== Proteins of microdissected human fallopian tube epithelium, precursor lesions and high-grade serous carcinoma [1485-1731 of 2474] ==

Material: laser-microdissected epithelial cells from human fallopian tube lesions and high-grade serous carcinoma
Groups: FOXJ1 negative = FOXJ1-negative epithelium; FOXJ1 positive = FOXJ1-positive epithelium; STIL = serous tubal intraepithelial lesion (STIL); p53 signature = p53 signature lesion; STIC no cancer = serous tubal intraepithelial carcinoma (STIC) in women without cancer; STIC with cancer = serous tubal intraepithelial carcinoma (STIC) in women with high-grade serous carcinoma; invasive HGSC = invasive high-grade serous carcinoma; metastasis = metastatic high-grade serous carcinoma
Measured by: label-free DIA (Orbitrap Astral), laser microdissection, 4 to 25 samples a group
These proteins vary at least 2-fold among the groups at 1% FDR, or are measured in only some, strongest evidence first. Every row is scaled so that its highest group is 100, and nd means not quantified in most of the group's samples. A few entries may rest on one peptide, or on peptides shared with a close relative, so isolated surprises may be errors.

Gene	Accession	Name	FOXJ1 negative	FOXJ1 positive	STIL	p53 signature	STIC no cancer	STIC with cancer	invasive HGSC	metastasis
ITGB2	P05107	Integrin beta-2	94	38	81	100	68	88	63	60
SHOC2	Q9UQ13	Leucine-rich repeat protein SHOC-2	66	100	53	41	74	49	72	56
ARHGAP44	Q17R89	Rho GTPase-activating protein 44	77	100	38	nd	41	nd	33	30
LMF2	Q9BU23	Lipase maturation factor 2	100	64	92	82	90	66	46	50
GDAP2	Q9NXN4	Ganglioside-induced differentiation-associated protein 2	60	100	46	59	64	67	85	74
LGALS9B/LGALS9C	Q3B8N2	Galectin-9B	100	45	39	70	37	40	62	45
PCK2	Q16822	Phosphoenolpyruvate carboxykinase [GTP], mitochondrial	46	30	56	61	43	100	59	84
FECH	P22830	Ferrochelatase, mitochondrial	65	30	72	100	41	43	61	47
MICAL1	Q8TDZ2	[F-actin]-monooxygenase MICAL1	67	100	44	48	46	36	35	37
KANK3	Q6NY19	KN motif and ankyrin repeat domain-containing protein 3	35	86	45	nd	nd	53	100	99
H1-1	Q02539	Histone H1.1	34	22	29	31	100	29	33	48
FUT11	Q495W5	GDP-fucose protein O-fucosyltransferase 4	30	29	26	36	38	52	43	100
SMARCA1	P28370	SWI/SNF-related matrix-associated actin-dependent regulator of chromatin subfamily A member 1	55	48	66	51	80	68	100	98
TFB2M	Q9H5Q4	Dimethyladenosine transferase 2, mitochondrial	43	44	47	63	75	100	79	88
MT-CO2	P00403	Cytochrome c oxidase subunit 2	79	100	67	78	51	46	46	37
RNH1	P13489	Ribonuclease inhibitor	100	87	88	85	73	49	52	53
MAGED2	Q9UNF1	Melanoma-associated antigen D2	51	46	41	48	67	88	89	100
TARS1	P26639	Threonine--tRNA ligase 1, cytoplasmic	38	37	35	40	47	48	43	100
CCDC69	A6NI79	Coiled-coil domain-containing protein 69	62	100	nd	nd	nd	nd	nd	29
C3	P01024	Complement C3	57	35	74	40	33	92	100	82
ATXN2	Q99700	Ataxin-2	64	100	45	49	59	61	55	75
MPP1	Q00013	55 kDa erythrocyte membrane protein	93	59	79	100	74	51	52	27
DYNLT1	P63172	Dynein light chain Tctex-type 1	70	100	nd	33	nd	61	48	37
UBP1	Q9NZI7	Upstream-binding protein 1	64	34	100	78	81	97	93	79
PKP4	Q99569	Plakophilin-4	57	48	100	70	55	41	43	43
KPNA6	O60684	Importin subunit alpha-7	56	46	60	54	74	100	59	90
DR1	Q01658	Protein Dr1	58	45	93	77	100	86	74	92
BAZ1B	Q9UIG0	Tyrosine-protein kinase BAZ1B	50	55	64	60	83	75	86	100
CKAP4	Q07065	Cytoskeleton-associated protein 4	80	41	76	100	75	81	88	98
RTKN	Q9BST9	Rhotekin	75	36	74	74	80	100	97	83
DLST	P36957	Dihydrolipoyllysine-residue succinyltransferase component of 2-oxoglutarate dehydrogenase complex, mitochondrial	69	64	82	100	65	50	47	40
HSP90AB1	P08238	Heat shock protein HSP 90-beta	49	64	49	58	56	89	79	100
IPO7	O95373	Importin-7	57	47	60	83	80	63	73	100
FBXO6	Q9NRD1	F-box only protein 6	53	100	44	47	64	43	55	46
MISP	Q8IVT2	Mitotic interactor and substrate of PLK1	58	100	nd	39	56	37	63	32
SMC2	O95347	Structural maintenance of chromosomes protein 2	40	31	41	42	73	70	67	100
ZNF146	Q15072	Zinc finger protein OZF	nd	nd	65	nd	25	74	100	60
PDE6D	O43924	Retinal rod rhodopsin-sensitive cGMP 3',5'-cyclic phosphodiesterase subunit delta	93	100	78	76	74	51	57	44
SELENOO	Q9BVL4	Protein adenylyltransferase SelO, mitochondrial	86	100	64	47	65	56	47	54
SH3GLB2	Q9NR46	Endophilin-B2	97	100	85	64	84	57	48	58
OTUD4	Q01804	OTU domain-containing protein 4	62	100	50	60	47	72	48	54
CRYBG1	Q9Y4K1	Beta/gamma crystallin domain-containing protein 1	100	47	48	75	68	44	35	22
FAM107B	Q9H098	Protein FAM107B	46	100	nd	52	61	49	37	38
WDTC1	Q8N5D0	WD and tetratricopeptide repeats protein 1	75	100	72	93	83	37	67	43
IRF2BP1	Q8IU81	Interferon regulatory factor 2-binding protein 1	66	46	86	72	70	73	100	97
CRADD	P78560	Death domain-containing protein CRADD	49	100	nd	nd	nd	38	52	61
EMD	P50402	Emerin	84	84	100	67	62	45	41	53
MARCKS	P29966	Myristoylated alanine-rich C-kinase substrate	100	99	41	89	59	31	39	41
ADA2	Q9NZK5	Adenosine deaminase 2	51	100	nd	49	nd	32	nd	nd
IQCB1	Q15051	IQ calmodulin-binding motif-containing protein 1	56	100	58	52	54	54	47	52
GIPC1	O14908	PDZ domain-containing protein GIPC1	57	67	50	48	80	96	100	100
PDCD5	O14737	Programmed cell death protein 5	60	44	87	81	74	72	100	89
COX6C	P09669	Cytochrome c oxidase subunit 6C	82	100	81	93	62	47	53	35
GARS1	P41250	Glycine--tRNA ligase	41	45	55	60	89	57	54	100
COL3A1	P02461	Collagen alpha-1(III) chain	77	38	53	87	21	24	100	31
ASAP1	Q9ULH1	Arf-GAP with SH3 domain, ANK repeat and PH domain-containing protein 1	nd	nd	39	29	55	52	67	100
CNP	P09543	2',3'-cyclic-nucleotide 3'-phosphodiesterase	79	64	48	68	77	100	96	94
CABLES1	Q8TDN4	CDK5 and ABL1 enzyme substrate 1	70	41	78	90	57	60	100	49
FERMT3	Q86UX7	Fermitin family homolog 3	100	38	72	74	64	63	74	42
SAXO4	Q7Z5V6	Stabilizer of axonemal microtubules 4	44	100	nd	nd	nd	nd	nd	nd
ZNF446	Q9NWS9	Zinc finger protein 446	55	100	54	58	68	57	45	59
VPS37C	A5D8V6	Vacuolar protein sorting-associated protein 37C	84	100	61	88	68	47	46	58
ERCC4	Q92889	DNA repair endonuclease XPF	54	100	65	50	53	53	52	55
CFAP65	Q6ZU64	Cilia- and flagella-associated protein 65	48	100	nd	nd	nd	nd	43	nd
NT5C2	P49902	Cytosolic purine 5'-nucleotidase	42	45	37	38	49	57	56	100
DRC3	Q9H069	Dynein regulatory complex subunit 3	49	100	nd	nd	nd	nd	nd	nd
PPM1E	Q8WY54	Protein phosphatase 1E	38	100	nd	nd	nd	nd	nd	nd
TPM2	P07951	Tropomyosin beta chain	67	32	61	64	75	100	86	65
PALS2	Q9NZW5	Protein PALS2	62	40	100	64	83	28	43	36
TUBA4B	Q9H853	Tubulin-like protein alpha-4B	67	100	58	nd	60	49	50	53
ACADM	P11310	Medium-chain specific acyl-CoA dehydrogenase, mitochondrial	57	100	77	74	63	52	46	33
MCAM	P43121	Cell surface glycoprotein MUC18	nd	35	27	63	96	77	61	100
NHERF1	O14745	Na(+)/H(+) exchange regulatory cofactor NHE-RF1	88	100	34	42	60	40	56	70
PEX6	Q13608	Peroxisomal ATPase PEX6	65	100	63	47	75	78	59	70
SLC49A4	Q96SL1	Solute carrier family 49 member 4	64	100	nd	nd	27	70	61	61
LAMC1	P11047	Laminin subunit gamma-1	100	39	62	68	47	49	95	87
CCDC134	Q9H6E4	Coiled-coil domain-containing protein 134	61	100	62	48	59	60	47	53
PTPRE	P23469	Receptor-type tyrosine-protein phosphatase epsilon	100	43	82	93	78	45	61	77
LAMB2	P55268	Laminin subunit beta-2	100	38	61	54	40	52	78	45
TBCA	O75347	Tubulin-specific chaperone A	72	100	61	82	64	57	40	77
RUFY2	Q8WXA3	RUN and FYVE domain-containing protein 2	76	100	57	76	63	56	54	45
GOLGA1	Q92805	Golgin subfamily A member 1	69	100	48	62	71	53	46	57
SHTN1	A0MZ66	Shootin-1	66	45	100	91	75	71	55	62
SERPINA3	P01011	Alpha-1-antichymotrypsin	45	39	37	16	29	100	52	81
TBC1D17	Q9HA65	TBC1 domain family member 17	75	53	88	100	49	46	47	42
LGALS9	O00182	Galectin-9	100	42	39	79	37	48	38	39
PGAM1	P18669	Phosphoglycerate mutase 1	32	28	36	33	27	35	48	100
NUDT8	Q8WV74	Mitochondrial coenzyme A diphosphatase NUDT8	72	42	78	70	89	79	100	51
WDR4	P57081	tRNA (guanine-N(7)-)-methyltransferase non-catalytic subunit WDR4	55	36	68	47	100	78	89	69
STAT2	P52630	Signal transducer and activator of transcription 2	49	39	33	52	54	100	63	63
SEPTIN4	O43236	Septin-4	95	100	nd	nd	nd	45	41	32
DUSP19	Q8WTR2	Dual specificity protein phosphatase 19	44	100	nd	nd	nd	50	37	nd
COL4A5	P29400	Collagen alpha-5(IV) chain	100	42	46	24	33	26	25	40
RAB8B	Q92930	Ras-related protein Rab-8B	73	42	79	100	49	53	57	38
HLA-F	P30511	HLA class I histocompatibility antigen, alpha chain F	25	21	53	28	46	100	77	50
ATP6V1B1	P15313	V-type proton ATPase subunit B, kidney isoform	51	34	26	35	68	100	100	48
PYROXD2	Q8N2H3	Pyridine nucleotide-disulfide oxidoreductase domain-containing protein 2	56	40	100	23	42	34	28	21
FAM169A	Q9Y6X4	Soluble lamin-associated protein of 75 kDa	89	62	100	65	53	29	47	31
TRUB1	Q8WWH5	Pseudouridylate synthase TRUB1	60	48	67	68	69	76	88	100
CCDC126	Q96EE4	Coiled-coil domain-containing protein 126	nd	100	nd	nd	nd	nd	nd	31
DHX33	Q9H6R0	ATP-dependent RNA helicase DHX33	71	45	65	52	78	68	95	100
POF1B	Q8WVV4	Protein POF1B	72	75	100	74	83	33	29	32
BIN1	O00499	Myc box-dependent-interacting protein 1	94	46	76	98	94	100	61	71
DOCK5	Q9H7D0	Dedicator of cytokinesis protein 5	86	72	100	91	69	39	53	33
CTDSPL2	Q05D32	CTD small phosphatase-like protein 2	71	40	88	82	96	97	82	100
DUSP3	P51452	Dual specificity protein phosphatase 3	82	100	42	70	69	72	55	77
CRTAP	O75718	Cartilage-associated protein	40	nd	35	31	40	69	60	100
OXCT1	P55809	Succinyl-CoA:3-ketoacid coenzyme A transferase 1, mitochondrial	73	40	100	100	62	73	73	75
UEVLD	Q8IX04	Ubiquitin-conjugating enzyme E2 variant 3	72	100	45	64	59	50	57	66
CTNNA1	P35221	Catenin alpha-1	86	79	98	100	97	66	71	49
SUCLG2	Q96I99	Succinate--CoA ligase [GDP-forming] subunit beta, mitochondrial	70	71	99	100	60	60	67	34
IRAK1BP1	Q5VVH5	Interleukin-1 receptor-associated kinase 1-binding protein 1	45	100	nd	nd	nd	nd	nd	nd
ARHGAP1	Q07960	Rho GTPase-activating protein 1	81	46	69	100	52	63	57	79
HGD	Q93099	Homogentisate 1,2-dioxygenase	87	100	nd	nd	42	57	28	nd
PLEKHF2	Q9H8W4	Pleckstrin homology domain-containing family F member 2	71	95	41	73	100	87	77	81
TPMT	P51580	Thiopurine S-methyltransferase	70	41	60	84	97	80	59	100
RIOX2	Q8IUF8	Ribosomal oxygenase 2	41	45	70	42	54	59	100	77
FABP6	P51161	Gastrotropin	34	67	21	nd	29	78	100	76
TMEM63A	O94886	Mechanosensitive cation channel TMEM63A	76	100	51	62	60	54	54	43
H1-4	P10412	Histone H1.4	90	78	93	100	72	49	60	58
SLFN13	Q68D06	Schlafen family member 13	nd	100	nd	nd	30	50	52	59
NIPSNAP2	O75323	Protein NipSnap homolog 2	69	92	100	92	90	64	66	41
ALMS1	Q8TCU4	Centrosome-associated protein ALMS1	69	100	72	51	42	49	53	56
EHD1	Q9H4M9	EH domain-containing protein 1	73	46	87	100	69	92	68	47
MTA3	Q9BTC8	Metastasis-associated protein MTA3	42	49	50	56	78	100	82	79
RRAGC	Q9HB90	Ras-related GTP-binding protein C	53	100	46	52	55	52	52	89
TTLL12	Q14166	Tubulin--tyrosine ligase-like protein 12	87	49	99	100	99	93	84	64
GPHN	Q9NQX3	Gephyrin	100	75	82	77	46	52	50	60
DOK7	Q18PE1	Protein Dok-7	100	38	90	58	70	44	57	51
UHRF2	Q96PU4	E3 ubiquitin-protein ligase UHRF2	71	40	100	68	90	87	71	84
SIAE	Q9HAT2	Sialate O-acetylesterase	100	67	92	66	62	53	43	40
TASP1	Q9H6P5	Threonine aspartase 1	57	100	53	44	50	54	69	54
RECQL5	O94762	ATP-dependent DNA helicase Q5	62	58	43	64	68	69	100	91
CPEB4	Q17RY0	Cytoplasmic polyadenylation element-binding protein 4	60	100	44	39	74	43	47	39
HSP90AB4P	Q58FF6	Putative heat shock protein HSP 90-beta 4	55	100	41	48	45	45	43	64
EXOSC4	Q9NPD3	Exosome complex component RRP41	75	55	76	52	41	100	79	86
LRG1	P02750	Leucine-rich alpha-2-glycoprotein	36	39	32	15	29	54	46	100
COQ6	Q9Y2Z9	Ubiquinone biosynthesis monooxygenase COQ6, mitochondrial	48	45	100	74	65	79	77	53
DBR1	Q9UK59	Lariat debranching enzyme	62	49	75	54	76	81	100	94
FNBP4	Q8N3X1	Formin-binding protein 4	59	47	57	54	85	71	100	91
INPP1	P49441	Inositol polyphosphate 1-phosphatase	84	98	61	71	100	42	63	33
DYDC2	Q96IM9	DPY30 domain-containing protein 2	44	100	nd	nd	nd	nd	nd	nd
CFAP44	Q96MT7	Cilia- and flagella-associated protein 44	38	100	nd	nd	nd	nd	nd	nd
CFDP1	Q9UEE9	Craniofacial development protein 1	57	100	73	66	57	51	50	51
CKMT1A	P12532	Creatine kinase U-type, mitochondrial	26	47	16	16	29	50	24	100
MSL2	Q9HCI7	E3 ubiquitin-protein ligase MSL2	85	46	100	90	92	85	100	97
FGG	P02679	Fibrinogen gamma chain	52	31	94	28	18	100	88	37
NOM1	Q5C9Z4	Nucleolar MIF4G domain-containing protein 1	33	37	38	49	69	74	100	76
IKBIP	Q70UQ0	Inhibitor of nuclear factor kappa-B kinase-interacting protein	34	27	40	35	36	46	52	100
SPEF2	Q9C093	Sperm flagellar protein 2	43	100	nd	nd	nd	nd	60	nd
GOLM2	Q6P4E1	Protein GOLM2	82	100	62	60	51	73	48	44
ADGB	Q8N7X0	Androglobin	53	95	57	46	100	73	72	62
KCTD18	Q6PI47	BTB/POZ domain-containing protein KCTD18	69	100	62	66	77	57	79	47
BTD	P43251	Biotinidase	67	100	65	43	56	45	42	40
WASL	O00401	Actin nucleation-promoting factor WASL	84	100	50	64	67	76	49	80
COX6B1	P14854	Cytochrome c oxidase subunit 6B1	78	100	82	92	67	40	54	33
WARS2	Q9UGM6	Tryptophan--tRNA ligase, mitochondrial	54	100	69	63	69	72	74	37
CEP78	Q5JTW2	Centrosomal protein of 78 kDa	53	100	nd	nd	nd	nd	nd	48
COG6	Q9Y2V7	Conserved oligomeric Golgi complex subunit 6	84	100	54	61	59	71	46	58
PXDN	Q92626	Peroxidasin homolog	22	40	23	26	33	36	29	100
EHF	Q9NZC4	ETS homologous factor	96	76	98	100	59	37	72	66
AFDN	P55196	Afadin	71	100	81	73	63	55	47	47
PRPSAP1	Q14558	Phosphoribosyl pyrophosphate synthase-associated protein 1	84	100	57	67	47	54	58	69
PRXL2A	Q9BRX8	Peroxiredoxin-like 2A	52	46	81	71	74	78	63	100
RPRD1B	Q9NQG5	Regulation of nuclear pre-mRNA domain-containing protein 1B	57	67	54	48	54	65	100	76
OGA	O60502	Protein O-GlcNAcase	48	44	71	57	61	60	61	100
NNMT	P40261	Nicotinamide N-methyltransferase	nd	nd	nd	nd	22	69	46	100
MED8	Q96G25	Mediator of RNA polymerase II transcription subunit 8	53	48	51	54	62	78	96	100
MCEE	Q96PE7	Methylmalonyl-CoA epimerase, mitochondrial	79	100	98	59	45	62	59	33
KBTBD11	O94819	Kelch repeat and BTB domain-containing protein 11	100	76	79	96	55	24	37	nd
GRSF1	Q12849	G-rich sequence factor 1	65	100	46	84	71	89	79	82
CHPF2	Q9P2E5	Chondroitin sulfate glucuronyltransferase	42	43	56	39	59	100	68	88
ABCC4	O15439	ATP-binding cassette sub-family C member 4	74	41	78	68	100	36	62	32
SLC12A7	Q9Y666	Solute carrier family 12 member 7	75	100	35	38	60	71	66	58
PIR	O00625	Pirin	55	100	43	66	49	44	64	49
COG7	P83436	Conserved oligomeric Golgi complex subunit 7	80	100	66	70	59	65	50	56
SMURF1	Q9HCE7	E3 ubiquitin-protein ligase SMURF1	62	100	50	97	54	63	31	55
RBM43	Q6ZSC3	RNA-binding protein 43	76	100	86	95	35	46	52	50
ARHGDIB	P52566	Rho GDP-dissociation inhibitor 2	100	48	56	84	73	51	60	35
FGB	P02675	Fibrinogen beta chain	52	28	86	26	19	100	82	39
SCLT1	Q96NL6	Sodium channel and clathrin linker 1	41	100	nd	nd	nd	nd	nd	nd
PRCP	P42785	Lysosomal Pro-X carboxypeptidase	67	49	83	100	76	51	66	39
RFX5	P48382	DNA-binding protein RFX5	73	50	71	70	98	84	100	91
POSTN	Q15063	Periostin	100	57	58	44	23	22	53	38
ELOVL1	Q9BW60	Very long chain fatty acid elongase 1	46	37	56	43	80	100	92	71
MYO5C	Q9NQX4	Unconventional myosin-Vc	92	100	73	66	56	52	47	47
COX4I1	P13073	Cytochrome c oxidase subunit 4 isoform 1, mitochondrial	81	100	84	99	65	49	50	38
CCDC65	Q8IXS2	Dynein regulatory complex subunit 2	54	100	nd	nd	nd	nd	nd	nd
CACHD1	Q5VU97	VWFA and cache domain-containing protein 1	100	90	64	67	45	44	55	56
PAICS	P22234	Bifunctional phosphoribosylaminoimidazole carboxylase/phosphoribosylaminoimidazole succinocarboxamide synthetase	76	48	91	100	94	88	94	78
FAM83E	Q2M2I3	Protein FAM83E	76	100	nd	nd	nd	31	nd	nd
PTGR1	Q14914	Prostaglandin reductase 1	100	100	84	56	63	36	52	31
AFG3L2	Q9Y4W6	Mitochondrial inner membrane m-AAA protease component AFG3L2	65	54	96	80	95	85	100	49
LRATD2	Q96KN1	Protein LRATD2	47	47	48	57	65	61	81	100
FTO	Q9C0B1	Alpha-ketoglutarate-dependent dioxygenase FTO	98	100	83	93	48	74	61	92
CYB561	P49447	Transmembrane ascorbate-dependent reductase CYB561	63	100	nd	nd	65	32	58	56
CENPA	P49450	Histone H3-like centromeric protein A	56	38	86	60	74	79	100	80
PHYHD1	Q5SRE7	Phytanoyl-CoA dioxygenase domain-containing protein 1	100	38	78	59	40	45	43	26
HDAC7	Q8WUI4	Histone deacetylase 7	66	41	58	82	59	90	70	100
MICU1	Q9BPX6	Calcium uptake protein 1, mitochondrial	55	100	52	45	43	46	60	47
PPP2R2D	Q66LE6	Serine/threonine-protein phosphatase 2A 55 kDa regulatory subunit B delta isoform	91	100	79	89	56	53	44	61
LMNA	P02545	Prelamin-A/C	100	71	79	85	43	61	46	39
PPIL6	Q8IXY8	Probable inactive peptidyl-prolyl cis-trans isomerase-like 6	46	100	nd	nd	nd	nd	nd	nd
CENPB	P07199	Major centromere autoantigen B	60	42	86	82	83	76	100	92
SAT2	Q96F10	Thialysine N-epsilon-acetyltransferase	76	100	33	57	57	36	54	66
ESD	P10768	S-formylglutathione hydrolase	91	98	100	86	64	43	69	50
GRB7	Q14451	Growth factor receptor-bound protein 7	56	38	37	43	56	72	100	64
ZNF512B	Q96KM6	Zinc finger protein 512B	47	nd	74	70	60	71	100	62
APOBEC3G	Q9HC16	DNA dC->dU-editing enzyme APOBEC-3G	81	55	38	36	30	49	63	100
LTV1	Q96GA3	Protein LTV1 homolog	80	68	67	100	72	75	36	47
PODN	Q7Z5L7	Podocan	nd	nd	nd	34	nd	nd	100	nd
ETFA	P13804	Electron transfer flavoprotein subunit alpha, mitochondrial	61	60	100	84	67	61	63	38
CMTR1	Q8N1G2	Cap-specific mRNA (nucleoside-2'-O-)-methyltransferase 1	59	42	56	60	57	81	88	100
IGF2BP3	O00425	Insulin-like growth factor 2 mRNA-binding protein 3	37	48	23	34	30	100	94	56
MYO1B	O43795	Unconventional myosin-Ib	30	29	27	83	53	65	74	100
PRKCD	Q05655	Protein kinase C delta type	76	100	49	66	78	73	100	57
LRRC73	Q5JTD7	Leucine-rich repeat-containing protein 73	45	100	nd	nd	nd	nd	nd	nd
DTYMK	P23919	Thymidylate kinase	60	52	76	76	97	100	89	49
MVP	Q14764	Major vault protein	98	100	72	76	62	69	32	36
ABHD14B	Q96IU4	Putative protein-lysine deacylase ABHD14B	100	79	67	66	51	54	91	28
NDUFAF7	Q7L592	Protein arginine methyltransferase NDUFAF7, mitochondrial	53	84	61	50	63	93	100	80
HOXB6	P17509	Homeobox protein Hox-B6	72	100	nd	81	nd	nd	nd	18
RDH13	Q8NBN7	Retinol dehydrogenase 13	61	48	88	100	77	58	63	35
NBEA	Q8NFP9	Neurobeachin	68	100	nd	nd	nd	nd	nd	40
ENOSF1	Q7L5Y1	Mitochondrial enolase superfamily member 1	78	100	nd	nd	nd	54	nd	34
MTX3	Q5HYI7	Metaxin-3	70	100	60	80	50	39	42	35
EPB41L5	Q9HCM4	Band 4.1-like protein 5	65	59	54	100	76	46	44	35
GNA13	Q14344	Guanine nucleotide-binding protein subunit alpha-13	100	73	63	97	68	61	77	45
PBX2	P40425	Pre-B-cell leukemia transcription factor 2	60	41	80	74	63	100	79	74
ALDH2	P05091	Aldehyde dehydrogenase, mitochondrial	88	45	99	100	49	43	52	53
TSPYL5	Q86VY4	Testis-specific Y-encoded-like protein 5	31	38	39	38	78	79	100	52
DNAH2	Q9P225	Dynein axonemal heavy chain 2	49	100	nd	nd	nd	nd	nd	nd
XRCC4	Q13426	DNA repair protein XRCC4	65	100	48	58	76	57	56	76
PKD2	Q13563	Polycystin-2	82	100	nd	66	nd	35	nd	79
SH3KBP1	Q96B97	SH3 domain-containing kinase-binding protein 1	79	45	86	100	64	51	65	54
CUTC	Q9NTM9	Copper homeostasis protein cutC homolog	66	100	63	78	50	50	76	62
GZMA	P12544	Granzyme A	nd	nd	nd	nd	nd	18	nd	100
CCAR2	Q8N163	Cell cycle and apoptosis regulator protein 2	79	100	76	66	77	47	82	45
DIS3L2	Q8IYB7	DIS3-like exonuclease 2	78	100	48	57	68	60	57	53
AK2	P54819	Adenylate kinase 2, mitochondrial	53	42	89	62	78	100	66	53
LUM	P51884	Lumican	100	56	55	51	31	20	65	73
IRF2BP2	Q7Z5L9	Interferon regulatory factor 2-binding protein 2	52	45	73	59	68	98	74	100
HINT2	Q9BX68	Adenosine 5'-monophosphoramidase HINT2	78	100	69	77	63	52	53	38
PORCN	Q9H237	Protein-serine O-palmitoleoyltransferase porcupine	35	24	78	39	100	33	24	33
PLD3	Q8IV08	5'-3' exonuclease PLD3	46	48	46	73	97	86	100	81
GNPDA2	Q8TDQ7	Glucosamine-6-phosphate deaminase 2	89	99	86	100	52	44	52	47
DMAC2L	Q99766	ATP synthase subunit s, mitochondrial	59	45	100	91	68	44	62	36